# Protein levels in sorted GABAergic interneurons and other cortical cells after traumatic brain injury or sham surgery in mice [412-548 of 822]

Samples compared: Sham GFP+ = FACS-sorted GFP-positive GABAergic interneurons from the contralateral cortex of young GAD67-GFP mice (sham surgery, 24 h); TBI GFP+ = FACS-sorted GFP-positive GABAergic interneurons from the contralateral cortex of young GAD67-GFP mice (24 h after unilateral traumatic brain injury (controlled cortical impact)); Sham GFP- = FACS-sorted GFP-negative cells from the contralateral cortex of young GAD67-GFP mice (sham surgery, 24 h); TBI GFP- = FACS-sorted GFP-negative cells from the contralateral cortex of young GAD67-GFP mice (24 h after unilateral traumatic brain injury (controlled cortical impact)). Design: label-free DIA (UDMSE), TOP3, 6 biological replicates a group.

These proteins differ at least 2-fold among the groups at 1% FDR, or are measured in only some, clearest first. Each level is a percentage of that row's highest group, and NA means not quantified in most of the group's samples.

| gene | protein | Sham GFP+ | TBI GFP+ | Sham GFP- | TBI GFP- |
| --- | --- | --- | --- | --- | --- |
| Bahcc1 | BAH and coiled-coil domain-containing protein 1 | 33 | 27 | 100 | 44 |
| Stx1b | Syntaxin-1B | 93 | 100 | 36 | 36 |
| Rpl35 | Large ribosomal subunit protein uL29 | 95 | 100 | 35 | 37 |
| Sfxn5 | Sideroflexin-5 | 27 | 44 | 82 | 100 |
| Anxa11 | Annexin A11 | 22 | 33 | 81 | 100 |
| Rap1gap | Rap1 GTPase-activating protein 1 | 100 | 91 | 37 | 38 |
| Psme1 | Proteasome activator complex subunit 1 | 52 | 45 | 100 | 99 |
| Prdx3 | Thioredoxin-dependent peroxide reductase, mitochondrial | 45 | 41 | 100 | 94 |
| Arg1 | Arginase-1 | 63 | 100 | 17 | 32 |
| Ppp1ca | Serine/threonine-protein phosphatase PP1-alpha catalytic subunit | 33 | 37 | 100 | 89 |
| Pou3f2 | POU domain, class 3, transcription factor 2 | 100 | 95 | 28 | NA |
| Sirt2 | NAD-dependent protein deacetylase sirtuin-2 | 91 | 100 | 40 | 40 |
| Jagn1 | Protein jagunal homolog 1 | 76 | 100 | 42 | 46 |
| Arrb2 | Beta-arrestin-2 | 38 | 33 | 99 | 100 |
| Srpk1 | SRSF protein kinase 1 | 60 | 100 | 33 | 38 |
| Opa1 | Dynamin-like GTPase OPA1, mitochondrial | 96 | 100 | 29 | 39 |
| Coro1b | Coronin-1B | 48 | 48 | 100 | 100 |
| Npepl1 | Probable aminopeptidase NPEPL1 | 48 | 41 | 100 | 85 |
| Uchl5 | Ubiquitin carboxyl-terminal hydrolase isozyme L5 | 53 | 47 | 98 | 100 |
| Arl8a | ADP-ribosylation factor-like protein 8A | 27 | 32 | 94 | 100 |
| Pla2g15 | Lysosomal phospholipase A and acyltransferase | 36 | 45 | 95 | 100 |
| Hsdl2 | Hydroxysteroid dehydrogenase-like protein 2 | 35 | 50 | 83 | 100 |
| Khdrbs1 | KH domain-containing, RNA-binding, signal transduction-associated protein 1 | 37 | 31 | 100 | 93 |
| Nub1 | NEDD8 ultimate buster 1 | 56 | 41 | 100 | 90 |
| Fam98b | Protein FAM98B | 100 | 92 | 45 | 47 |
| Aldh7a1 | Alpha-aminoadipic semialdehyde dehydrogenase | 36 | 42 | 100 | 75 |
| Plxnb2 | Plexin-B2 | 44 | 44 | 100 | 79 |
| Nwd2 | NACHT and WD repeat domain-containing protein 2 | 36 | NA | 100 | 92 |
| Gpd1 | Glycerol-3-phosphate dehydrogenase [NAD(+)], cytoplasmic | 100 | 97 | 42 | 40 |
| Rplp2 | Large ribosomal subunit protein P2 | 83 | 100 | 38 | 40 |
| Limd2 | LIM domain-containing protein 2 | 72 | 40 | 100 | 92 |
| Dynlrb1 | Dynein light chain roadblock-type 1 | 100 | 53 | 25 | 26 |
| Rsu1 | Ras suppressor protein 1 | 37 | 53 | 87 | 100 |
| Washc2 | WASH complex subunit 2 | 47 | 39 | 100 | 99 |
| Dhrs4 | Dehydrogenase/reductase SDR family member 4 | 37 | NA | 100 | 90 |
| Ldhb | L-lactate dehydrogenase B chain | 51 | 48 | 100 | 94 |
| Gnal | Guanine nucleotide-binding protein G(olf) subunit alpha | 99 | 100 | 36 | 46 |
| Rab3a | Ras-related protein Rab-3A | 100 | 93 | 35 | 46 |
| Ralb | Ras-related protein Ral-B | 45 | 38 | 100 | 89 |
| Hsph1 | Heat shock protein 105 kDa | 100 | 99 | 48 | 51 |
| Akr1a1 | Aldo-keto reductase family 1 member A1 | 55 | 43 | 100 | 90 |
| Sh3glb1 | Endophilin-B1 | 50 | 54 | 98 | 100 |
| Znf326 | DBIRD complex subunit ZNF326 | 100 | 95 | 51 | 49 |
| Acaa2 | 3-ketoacyl-CoA thiolase, mitochondrial | 36 | 46 | 90 | 100 |
| Dstn | Destrin | 100 | 93 | 44 | 53 |
| Mcm4 | DNA replication licensing factor MCM4 | 100 | 83 | 46 | 42 |
| Birc6 | Dual E2 ubiquitin-conjugating enzyme/E3 ubiquitin-protein ligase BIRC6 | 75 | 100 | 25 | 21 |
| Dnah5 | Dynein axonemal heavy chain 5 | 96 | 100 | 42 | 50 |
| Pycr1 | Pyrroline-5-carboxylate reductase 1, mitochondrial | 100 | 90 | 51 | 31 |
| Ehd3 | EH domain-containing protein 3 | 100 | 99 | 43 | 52 |
| Prkcd | Protein kinase C delta type | 32 | NA | 94 | 100 |
| Nin | Ninein | 76 | 100 | 31 | 36 |
| Hebp1 | Heme-binding protein 1 | 31 | NA | 91 | 100 |
| Crat | Carnitine O-acetyltransferase | 42 | 40 | 100 | 87 |
| Apoe | Apolipoprotein E | 26 | 32 | 99 | 100 |
| Slc25a13 | Electrogenic aspartate/glutamate antiporter SLC25A13, mitochondrial | 100 | 95 | 47 | 55 |
| Herc2 | E3 ubiquitin-protein ligase HERC2 | 100 | 94 | 39 | 55 |
| Q91V76 | Ester hydrolase C11orf54 homolog | 30 | 36 | 100 | 100 |
| Syn2 | Synapsin-2 | 86 | 100 | 40 | 51 |
| Piezo1 | Piezo-type mechanosensitive ion channel component 1 | 67 | 100 | 34 | 30 |
| Cndp2 | Cytosolic non-specific dipeptidase | 49 | 48 | 100 | 92 |
| Atp6v0a1 | V-type proton ATPase 116 kDa subunit a 1 | 39 | 35 | 100 | 77 |
| Tp53bp1 | TP53-binding protein 1 | 100 | 94 | 46 | 49 |
| Ncam1 | Neural cell adhesion molecule 1 | 100 | 93 | 36 | 44 |
| Atrip | ATR-interacting protein | 61 | 100 | 33 | 36 |
| Bphl | Serine hydrolase BPHL | 43 | 46 | 94 | 100 |
| Cdk5rap2 | CDK5 regulatory subunit-associated protein 2 | 100 | 88 | 26 | 31 |
| Maoa | Amine oxidase [flavin-containing] A | 38 | 43 | 82 | 100 |
| Amph | Amphiphysin | 36 | 35 | 100 | 73 |
| Osbpl8 | Oxysterol-binding protein-related protein 8 | 96 | 100 | 35 | 34 |
| Arhgef18 | Rho guanine nucleotide exchange factor 18 | 81 | 100 | 39 | 50 |
| Kpna6 | Importin subunit alpha-7 | 38 | 30 | 100 | 82 |
| Myh8 | Myosin-8 | 36 | 32 | 81 | 100 |
| Sarnp | SAP domain-containing ribonucleoprotein | 100 | 100 | 44 | 49 |
| Pitpnb | Phosphatidylinositol transfer protein beta isoform | 29 | 29 | 71 | 100 |
| Lama1 | Laminin subunit alpha-1 | 34 | 34 | 100 | 82 |
| Pmm2 | Phosphomannomutase 2 | 52 | 41 | 100 | 96 |
| Mia2 | Melanoma inhibitory activity protein 2 | 100 | 68 | 20 | 20 |
| Acadl | Long-chain specific acyl-CoA dehydrogenase, mitochondrial | 43 | 54 | 94 | 100 |
| Actr2 | Actin-related protein 2 | 51 | 50 | 91 | 100 |
| Kif1a | Kinesin-like protein KIF1A | 100 | 91 | 40 | 52 |
| Pbdc1 | Protein PBDC1 | 99 | 100 | 78 | 34 |
| Arf2 | ADP-ribosylation factor 2 | 93 | 100 | 46 | 62 |
| Anxa2 | Annexin A2 | 37 | 48 | 77 | 100 |
| Ccdc171 | Coiled-coil domain-containing protein 171 | 100 | 97 | 28 | 42 |
| Cirbp | Cold-inducible RNA-binding protein | 100 | 89 | 50 | 47 |
| Dpm1 | Dolichol-phosphate mannosyltransferase subunit 1 | 100 | 80 | 41 | 41 |
| Gns | N-acetylglucosamine-6-sulfatase | 46 | 46 | 100 | 97 |
| Atp2a3 | Sarcoplasmic/endoplasmic reticulum calcium ATPase 3 | 55 | 49 | 87 | 100 |
| Ttll7 | Tubulin polyglutamylase TTLL7 | 67 | 100 | 39 | 36 |
| Nudt21 | Cleavage and polyadenylation specificity factor subunit 5 | 92 | 100 | 45 | 47 |
| Oxr1 | Oxidation resistance protein 1 | 30 | 29 | 100 | 74 |
| Nom1 | Nucleolar MIF4G domain-containing protein 1 | 29 | 45 | 100 | 87 |
| Ndufs8 | NADH dehydrogenase [ubiquinone] iron-sulfur protein 8, mitochondrial | 56 | 33 | 85 | 100 |
| Eea1 | Early endosome antigen 1 | 49 | 44 | 90 | 100 |
| Pafah1b1 | Platelet-activating factor acetylhydrolase IB subunit beta | 100 | 92 | 45 | 38 |
| Rtf1 | RNA polymerase-associated protein RTF1 homolog | 94 | 100 | 48 | 47 |
| Nxpe4 | NXPE family member 4 | 100 | 83 | 32 | 44 |
| Mga | MAX gene-associated protein | 27 | 35 | 100 | 84 |
| Cdk17 | Cyclin-dependent kinase 17 | 42 | 25 | 84 | 100 |
| Rpl13a | Large ribosomal subunit protein uL13 | 100 | 98 | 44 | 50 |
| Cul9 | Cullin-9 | 24 | NA | 100 | 82 |
| Sumo3 | Small ubiquitin-related modifier 3 | 43 | 33 | 94 | 100 |
| Snx6 | Sorting nexin-6 | 49 | 50 | 100 | 81 |
| Hk3 | Hexokinase-3 | 63 | 37 | 92 | 100 |
| Capzb | F-actin-capping protein subunit beta | 48 | 48 | 96 | 100 |
| Plekhh1 | Pleckstrin homology domain-containing family H member 1 | 52 | 38 | 100 | 90 |
| Gatm | Glycine amidinotransferase, mitochondrial | 46 | 44 | 72 | 100 |
| Atr | Serine/threonine-protein kinase ATR | 70 | 100 | 32 | 25 |
| Abat | 4-aminobutyrate aminotransferase, mitochondrial | 44 | 50 | 100 | 100 |
| Galk2 | N-acetylgalactosamine kinase | 40 | 44 | 100 | 89 |
| Erap1 | Endoplasmic reticulum aminopeptidase 1 | 34 | 33 | 97 | 100 |
| Tbc1d1 | TBC1 domain family member 1 | 100 | 95 | 27 | 40 |
| Lrp1b | Low-density lipoprotein receptor-related protein 1B | 44 | 33 | 72 | 100 |
| Rap2b | Ras-related protein Rap-2b | 43 | 43 | 100 | 100 |
| Ptbp1 | Polypyrimidine tract-binding protein 1 | 33 | 37 | 97 | 100 |
| Dhfr | Dihydrofolate reductase | 100 | 71 | 49 | 44 |
| H2-D1 | H-2 class I histocompatibility antigen, D-B alpha chain | 34 | 26 | 99 | 100 |
| Gtf2b | Transcription initiation factor IIB | 100 | 97 | 47 | 45 |
| Pcdh15 | Protocadherin-15 | 43 | 35 | 100 | 98 |
| Ube2e3 | Ubiquitin-conjugating enzyme E2 E3 | 96 | 100 | 52 | 48 |
| Ndufs2 | NADH dehydrogenase [ubiquinone] iron-sulfur protein 2, mitochondrial | 50 | 53 | 100 | 89 |
| Cdkn1b | Cyclin-dependent kinase inhibitor 1B | 100 | 94 | 49 | 46 |
| Katnal2 | Katanin p60 ATPase-containing subunit A-like 2 | 95 | 100 | 42 | 28 |
| Hpcal1 | Hippocalcin-like protein 1 | 47 | 50 | 86 | 100 |
| Actn4 | Alpha-actinin-4 | 39 | 40 | 100 | 100 |
| Dock4 | Dedicator of cytokinesis protein 4 | 51 | 44 | 100 | 85 |
| Pgm1 | Phosphoglucomutase-1 | 45 | 54 | 88 | 100 |
| Celsr2 | Cadherin EGF LAG seven-pass G-type receptor 2 | 57 | 100 | 29 | 35 |
| Nudt3 | Diphosphoinositol polyphosphate phosphohydrolase 1 | 98 | 100 | 49 | 46 |
| Vcl | Vinculin | 43 | 41 | 87 | 100 |
| Smc5 | Structural maintenance of chromosomes protein 5 | 97 | 100 | 46 | 40 |
| Arpc5l | Actin-related protein 2/3 complex subunit 5-like protein | 49 | 40 | 91 | 100 |
| Rab6b | Ras-related protein Rab-6B | 100 | 79 | 44 | 37 |
| Myl6b | Myosin light chain 6B | 46 | 48 | 100 | 93 |
| Znf512 | Zinc finger protein 512 | 98 | 100 | 51 | 47 |
| Scaf1 | Splicing factor, arginine/serine-rich 19 | 26 | NA | 99 | 100 |